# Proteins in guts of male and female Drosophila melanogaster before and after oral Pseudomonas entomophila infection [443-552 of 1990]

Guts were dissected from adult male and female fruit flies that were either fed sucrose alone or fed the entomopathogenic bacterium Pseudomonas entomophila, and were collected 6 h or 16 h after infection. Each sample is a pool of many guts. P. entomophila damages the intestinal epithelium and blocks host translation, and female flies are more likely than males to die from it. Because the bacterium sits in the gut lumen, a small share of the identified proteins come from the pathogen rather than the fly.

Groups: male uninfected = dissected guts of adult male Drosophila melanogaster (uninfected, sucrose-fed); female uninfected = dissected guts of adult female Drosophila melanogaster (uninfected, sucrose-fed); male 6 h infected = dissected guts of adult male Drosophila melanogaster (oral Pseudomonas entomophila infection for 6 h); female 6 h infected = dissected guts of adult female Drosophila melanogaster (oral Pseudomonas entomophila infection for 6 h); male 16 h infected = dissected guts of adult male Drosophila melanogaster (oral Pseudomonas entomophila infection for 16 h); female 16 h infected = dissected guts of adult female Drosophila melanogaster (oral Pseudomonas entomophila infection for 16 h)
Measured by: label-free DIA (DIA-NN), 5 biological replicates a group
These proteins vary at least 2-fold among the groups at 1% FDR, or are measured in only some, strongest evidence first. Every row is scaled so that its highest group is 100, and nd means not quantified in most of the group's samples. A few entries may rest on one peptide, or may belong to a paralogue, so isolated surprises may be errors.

| gene | accession | description | matched species | male uninfected | female uninfected | male 6 h infected | female 6 h infected | male 16 h infected | female 16 h infected |
| --- | --- | --- | --- | --- | --- | --- | --- | --- | --- |
| Acbp5 | Q9VSP9 | Acyl-CoA binding protein 5 | Drosophila melanogaster | 58 | 100 | 34 | 71 | 22 | 41 |
| Phgdh | Q9VKI8 | GH03305p | Drosophila melanogaster | 57 | 34 | 99 | 57 | 100 | 67 |
| sw | Q24246 | Cytoplasmic dynein 1 intermediate chain | Drosophila melanogaster | 57 | 34 | 88 | 72 | 96 | 100 |
| RpS8 | Q8MLY8 | Small ribosomal subunit protein eS8 | Drosophila melanogaster | 57 | 100 | 40 | 63 | 39 | 56 |
| regucalcin | Q76NR6 | Regucalcin, isoform D | Drosophila melanogaster | 100 | 38 | 96 | 53 | 99 | 44 |
| RpS26 | P13008 | Small ribosomal subunit protein eS26 | Drosophila melanogaster | 54 | 100 | 39 | 68 | 33 | 50 |
| Sptr | O76752 | Sepiapterin reductase | Drosophila melanogaster | 37 | 40 | 75 | 61 | 88 | 100 |
| Ar3 | Q9Y112 | BcDNA.GH10614 | Drosophila melanogaster | 75 | 32 | 100 | 57 | 99 | 57 |
| Aldh | Q9VLC5 | Aldehyde dehydrogenase | Drosophila melanogaster | 58 | 41 | 96 | 46 | 100 | 70 |
| Dmel\CG8237 | Q7JXC6 | LD27256p | Drosophila melanogaster | 66 | 100 | 39 | 63 | 30 | 43 |
| Cyp12a4 | Q9VE00 | Probable cytochrome P450 12a4, mitochondrial | Drosophila melanogaster | 67 | 36 | 100 | 62 | 72 | 52 |
| ClC-b | Q7JZ25 | Chloride channel protein | Drosophila melanogaster | nd | 100 | nd | nd | 19 | 38 |
| Abp1 | Q9VU84 | Drebrin-like protein | Drosophila melanogaster | 61 | 37 | 90 | 66 | 100 | 86 |
| Trp1 | Q9VL49 | Translocation protein SEC62 | Drosophila melanogaster | 53 | 100 | 39 | 46 | 33 | 38 |
| nuoH | Q1I7Z4 | NADH-quinone oxidoreductase subunit H | Pseudomonas entomophila | nd | nd | 26 | 100 | 20 | 49 |
| Fuca | Q9VTJ4 | Putative alpha-L-fucosidase | Drosophila melanogaster | 100 | 65 | 63 | 33 | 45 | 21 |
| Nup98-96 | Q9VCH5 | Nuclear pore complex protein Nup98-Nup96 | Drosophila melanogaster | 50 | 36 | 78 | 57 | 100 | 81 |
| Fkbp39 | P54397 | 39 kDa FK506-binding nuclear protein | Drosophila melanogaster | 54 | 100 | 39 | 68 | 47 | 76 |
| Acbp2 | P42281 | Acyl-CoA-binding protein homolog | Drosophila melanogaster | 50 | 100 | 29 | 51 | 30 | 29 |
| sle | Q8INM3 | Protein slender lobes | Drosophila melanogaster | 46 | 25 | 43 | 56 | 82 | 100 |
| Pld | B7YZT5 | Phospholipase | Drosophila melanogaster | 100 | 43 | 68 | 46 | 53 | 32 |
| BP1077 | Q6IH48 | HDC03337 | Drosophila melanogaster | 100 | nd | 6 | nd | 14 | nd |
| mRpS2 | Q8MSS7 | Mitochondrial ribosomal protein S2 | Drosophila melanogaster | 27 | 37 | 92 | 68 | 93 | 100 |
| Psn | O02194 | Presenilin homolog | Drosophila melanogaster | 28 | 100 | 20 | 30 | 20 | 22 |
| Nph | Q9VAC4 | GEO09167p1 | Drosophila melanogaster | 37 | 25 | 55 | 43 | 93 | 100 |
| SLIRP1 | Q0KHQ1 | GEO13361p1 | Drosophila melanogaster | 55 | 100 | 50 | 73 | 33 | 51 |
| Dmel\CG3841 | Q9VLA4 | Carboxylic ester hydrolase | Drosophila melanogaster | 58 | 100 | 33 | 49 | 22 | 26 |
| RpS13 | Q03334 | Small ribosomal subunit protein uS15 | Drosophila melanogaster | 53 | 100 | 40 | 61 | 37 | 53 |
| Prip | D3DMU9 | MIP17260p | Drosophila melanogaster | 52 | 100 | 37 | 53 | 23 | 33 |
| Vha68-2 | Q27331 | V-type proton ATPase catalytic subunit A isoform 2 | Drosophila melanogaster | 42 | 37 | 91 | 84 | 91 | 100 |
| meigo | Q9VDD7 | Solute carrier family 35 member B1 homolog | Drosophila melanogaster | 55 | 100 | 35 | 56 | 27 | 39 |
| meep | Q8SXQ8 | Meep | Drosophila melanogaster | 100 | 25 | 71 | 39 | 62 | 19 |
| Mdh2 | Q9VEB1 | Malate dehydrogenase, mitochondrial | Drosophila melanogaster | 49 | 32 | 88 | 62 | 100 | 78 |
| Dmel\CG1983 | Q9VA97 | Pyridoxal phosphate homeostasis protein | Drosophila melanogaster | 58 | 30 | 93 | 52 | 100 | 78 |
| PSEEN1744 | Q1ICM4 | Putative 4-hydroxy-4-methyl-2-oxoglutarate aldolase | Pseudomonas entomophila | nd | nd | 20 | 100 | 11 | 25 |
| Pripl4 | Q9VYM7 | Uncharacterized protein, isoform C | Drosophila melanogaster | 59 | 28 | 76 | 35 | 100 | 59 |
| Dmel\CG5447 | A0A0B4KH14 | Ras modification protein ERF4 | Drosophila melanogaster | 52 | 100 | 36 | 61 | 27 | 32 |
| Cyp12e1 | Q9VGZ0 | Probable cytochrome P450 12e1, mitochondrial | Drosophila melanogaster | 63 | 32 | 100 | 67 | 87 | 70 |
| NdufA3 | Q9W380 | NADH dehydrogenase [ubiquinone] 1 alpha subcomplex subunit 3 | Drosophila melanogaster | 57 | 21 | 100 | 46 | 96 | 89 |
| ND-49 | Q9V4E0 | Complex I-49kD | Drosophila melanogaster | 50 | 33 | 91 | 62 | 99 | 100 |
| Acp | Q9VKS9 | GH10507p | Drosophila melanogaster | 100 | 7 | 22 | nd | 20 | nd |
| Jon65Aii | Q9VRS8 | Jonah 65Aii | Drosophila melanogaster | 22 | 100 | nd | nd | nd | nd |
| anon-WO0153538.36 | Q9VAC1 | Acetyl-CoA hydrolase | Drosophila melanogaster | 36 | 38 | 70 | 38 | 100 | 79 |
| CG5021 | Q8IQC1 | Uncharacterized Golgi apparatus membrane protein-like protein CG5021 | Drosophila melanogaster | 60 | 100 | 39 | 56 | 35 | 44 |
| wdp | Q9W266 | Protein windpipe | Drosophila melanogaster | 66 | 29 | 94 | 79 | 100 | 89 |
| Dmel\CG6937 | Q9VCY1 | RRM domain-containing protein | Drosophila melanogaster | 54 | 95 | 37 | 84 | 62 | 100 |
| Spn28F | Q9VLQ7 | Serpin 28F | Drosophila melanogaster | 100 | 12 | 29 | nd | 31 | nd |
| Dmel\CG13284 | Q8IGQ3 | RE48687p | Drosophila melanogaster | 65 | 89 | 51 | 100 | 40 | 63 |
| BcDNA:RH54117 | A0A0B4K6E6 | Uncharacterized protein, isoform C | Drosophila melanogaster | 54 | 100 | 37 | 65 | 33 | 44 |
| tank | Q9VR33 | IP13216p | Drosophila melanogaster | 52 | 32 | 100 | 75 | 100 | 88 |
| Srg2 | Q961K4 | GH19118p | Drosophila melanogaster | 93 | 100 | 56 | 54 | 36 | 35 |
| Dmel\CG10337 | Q9VIU0 | Ascorbate ferrireductase (transmembrane) | Drosophila melanogaster | 39 | 100 | 30 | 59 | 19 | 39 |
| Rpt5 | Q9V3V6 | 26S proteasome regulatory complex subunit p50 | Drosophila melanogaster | 52 | 39 | 88 | 60 | 100 | 96 |
| Pdha | Q7KVX1 | Pyruvate dehydrogenase E1 component subunit alpha | Drosophila melanogaster | 43 | 34 | 80 | 50 | 100 | 83 |
| Dmel\CG3663 | Q9W127 | Isochorismatase domain-containing protein 1 | Drosophila melanogaster | 35 | 40 | 84 | 55 | 100 | 96 |
| Syx4 | Q7KVY7 | Syntaxin-4 | Drosophila melanogaster | 56 | 34 | 100 | 78 | 88 | 94 |
| Pka-R2 | P81900 | cAMP-dependent protein kinase type II regulatory subunit | Drosophila melanogaster | 74 | 30 | 94 | 70 | 100 | 75 |
| Fib | Q9W1V3 | rRNA 2'-O-methyltransferase fibrillarin | Drosophila melanogaster | 41 | 33 | 57 | 70 | 66 | 100 |
| Dmel\CG2187 | P91659 | Uncharacterized protein D3-100EF | Drosophila melanogaster | 77 | 5 | 81 | 72 | 100 | 49 |
| Dmel\CG5973 | Q9VM11 | HL01515p | Drosophila melanogaster | 100 | 40 | 65 | 41 | 49 | 28 |
| Fum1 | Q9W3X6 | Fumarate hydratase | Drosophila melanogaster | 67 | 37 | 89 | 78 | 99 | 100 |
| RpL26 | Q9VVU2 | GEO07453p1 | Drosophila melanogaster | 55 | 100 | 37 | 58 | 32 | 48 |
| r-l | Q01637 | Uridine 5'-monophosphate synthase | Drosophila melanogaster | 50 | 36 | 77 | 49 | 100 | 87 |
| Psi | A1ZAK8 | P-element somatic inhibitor, isoform C | Drosophila melanogaster | 59 | 32 | 80 | 62 | 100 | 86 |
| Bace | Q9VLK3 | Beta-site APP-cleaving enzyme, isoform A | Drosophila melanogaster | 70 | 100 | nd | 42 | nd | 21 |
| BG:DS01759.2 | Q9V3Y7 | Uncharacterized protein, isoform A | Drosophila melanogaster | 40 | 30 | 49 | 49 | 61 | 100 |
| Mdr50 | Q5BI62 | ABC-type xenobiotic transporter | Drosophila melanogaster | 100 | 90 | 64 | 57 | 34 | 31 |
| Rtnl1 | E1JHT6 | Reticulon-like protein | Drosophila melanogaster | 47 | 100 | 33 | 51 | 30 | 40 |
| AP-2sigma | Q9VDC3 | AP complex subunit sigma | Drosophila melanogaster | 64 | 100 | 41 | 43 | 32 | 34 |
| anon-WO0118547.367 | Q9VNF5 | 3-oxoacyl-[acyl-carrier-protein] synthase | Drosophila melanogaster | nd | nd | 64 | 25 | 100 | 65 |
| Der-2 | Q9VEU2 | Derlin | Drosophila melanogaster | 81 | 100 | 47 | 73 | 38 | 45 |
| Jon99Fi | Q9VA66 | Jonah 99Fi | Drosophila melanogaster | 37 | 100 | nd | 12 | nd | nd |
| botv | Q9XZ08 | Exostosin-3 | Drosophila melanogaster | 37 | nd | 25 | 100 | 15 | 44 |
| CG13665 | Q8IMT4 | CHK domain-containing protein | Drosophila melanogaster | 72 | 36 | 99 | 55 | 100 | 60 |
| Idh3a | Q9VWH4 | Probable isocitrate dehydrogenase [NAD] subunit alpha, mitochondrial | Drosophila melanogaster | 44 | 39 | 79 | 59 | 100 | 88 |
| RpL24 | Q9VJY6 | Large ribosomal subunit protein eL24 | Drosophila melanogaster | 63 | 100 | 40 | 61 | 33 | 50 |
| Dmel\CG7739 | Q9VUQ7 | RE36966p | Drosophila melanogaster | 74 | 100 | 46 | 54 | 35 | 46 |
| Vap33 | Q9W4N8 | LD30122p | Drosophila melanogaster | 53 | 35 | 84 | 78 | 97 | 100 |
| BEST:GH22856 | Q9W2H8 | Glycogen debranching enzyme | Drosophila melanogaster | 72 | 34 | 94 | 42 | 100 | 38 |
| Tsf1 | Q9VWV6 | Transferrin | Drosophila melanogaster | 78 | 21 | 59 | 52 | 76 | 100 |
| Rae1 | Q9W2E7 | Protein Rae1 | Drosophila melanogaster | 50 | 32 | 87 | 62 | 100 | 92 |
| ref(2)P | P14199 | Protein ref(2)P | Drosophila melanogaster | 45 | 37 | 77 | 82 | 63 | 100 |
| CG18170 | A8JNU6 | Oxoglutarate dehydrogenase (succinyl-transferring) | Drosophila melanogaster | 52 | 36 | 99 | 69 | 100 | 86 |
| Tango1 | Q9VMA7 | Transport and Golgi organization protein 1 | Drosophila melanogaster | 45 | 37 | 91 | 65 | 95 | 100 |
| CCT7 | Q9VHL2 | T-complex protein 1 subunit eta | Drosophila melanogaster | 40 | 43 | 58 | 59 | 73 | 100 |
| dpy | M9PB30 | Dumpy, isoform Q | Drosophila melanogaster | 64 | 100 | 38 | 32 | 36 | 24 |
| Dmel\CG13907 | Q9W0L6 | GH22266p | Drosophila melanogaster | 67 | 27 | 100 | 69 | 95 | 93 |
| Dmel\CG4957 | Q9VL11 | Transcriptional regulatory protein | Drosophila melanogaster | 56 | 100 | 48 | 57 | 28 | 35 |
| Dmel\CG7408 | Q9VVM1 | Uncharacterized protein, isoform B | Drosophila melanogaster | 53 | 100 | 37 | 40 | 28 | 26 |
| COX5A | Q94514 | Cytochrome c oxidase subunit 5A, mitochondrial | Drosophila melanogaster | 54 | 100 | 28 | 55 | 30 | 26 |
| apeB | Q1IDE6 | Probable M18 family aminopeptidase 2 | Pseudomonas entomophila | nd | nd | 23 | 100 | 21 | 35 |
| Pdhb | Q7K5K3 | Pyruvate dehydrogenase E1 component subunit beta, mitochondrial | Drosophila melanogaster | 47 | 40 | 94 | 62 | 100 | 89 |
| Sod3 | Q7JR71 | Extracellular superoxide dismutase [Cu-Zn] | Drosophila melanogaster | 54 | 100 | 31 | 37 | 28 | 28 |
| Ggt-1 | Q9VWT3 | Gamma-glutamyl transpeptidase, isoform A | Drosophila melanogaster | 74 | 100 | 40 | 45 | 33 | 35 |
| Dip-C | Q9VG79 | Dipeptidase C, isoform A | Drosophila melanogaster | 74 | 100 | 45 | 53 | 34 | 31 |
| Coq6 | Q9VMQ5 | Ubiquinone biosynthesis monooxygenase COQ6, mitochondrial | Drosophila melanogaster | 50 | 32 | 90 | 66 | 100 | 94 |
| Ski6 | Q9VK19 | FI07225p | Drosophila melanogaster | 69 | 26 | 69 | 71 | 91 | 100 |
| BP1079 | Q6IGP4 | GEO11132p1 | Drosophila melanogaster | 100 | 30 | 59 | 41 | 62 | 48 |
| Hykk | Q9VJ68 | Hydroxylysine kinase | Drosophila melanogaster | 59 | 36 | 100 | 49 | 82 | 49 |
| mRpL45 | Q9VCX3 | Large ribosomal subunit protein mL45 | Drosophila melanogaster | 58 | 100 | 50 | 71 | 37 | 50 |
| Ptp69D | P16620 | Tyrosine-protein phosphatase 69D | Drosophila melanogaster | 33 | 100 | 24 | 30 | 19 | 19 |
| Sodh-1 | O96299 | Sorbitol dehydrogenase | Drosophila melanogaster | 91 | 40 | 100 | 32 | 66 | 24 |
| Dmel\CG2519 | Q9VNC9 | LD36006p | Drosophila melanogaster | 63 | 16 | 79 | 81 | 64 | 100 |
| ATPCL | Q7KN85 | ATP-citrate synthase | Drosophila melanogaster | 63 | 40 | 100 | 61 | 100 | 84 |
| Dmel\CG18179 | Q9VT24 | RE53819p | Drosophila melanogaster | 51 | 100 | 18 | 76 | nd | 14 |
| RpL13A | Q9VNE9 | Large ribosomal subunit protein uL13 | Drosophila melanogaster | 68 | 100 | 45 | 72 | 39 | 68 |
| Arc1 | Q7K1U0 | Activity-regulated cytoskeleton associated protein 1 | Drosophila melanogaster | 35 | 48 | 54 | 83 | 63 | 100 |
| Dmel\CG1142 | Q8STI6 | RE53401p | Drosophila melanogaster | 27 | 52 | 27 | 48 | 47 | 100 |
| RpL18 | Q9VS34 | Large ribosomal subunit protein eL18 | Drosophila melanogaster | 64 | 100 | 45 | 70 | 40 | 59 |
| anon-AE003501.1 | Q59E43 | Uncharacterized protein, isoform B | Drosophila melanogaster | 47 | 100 | 39 | 53 | 29 | 43 |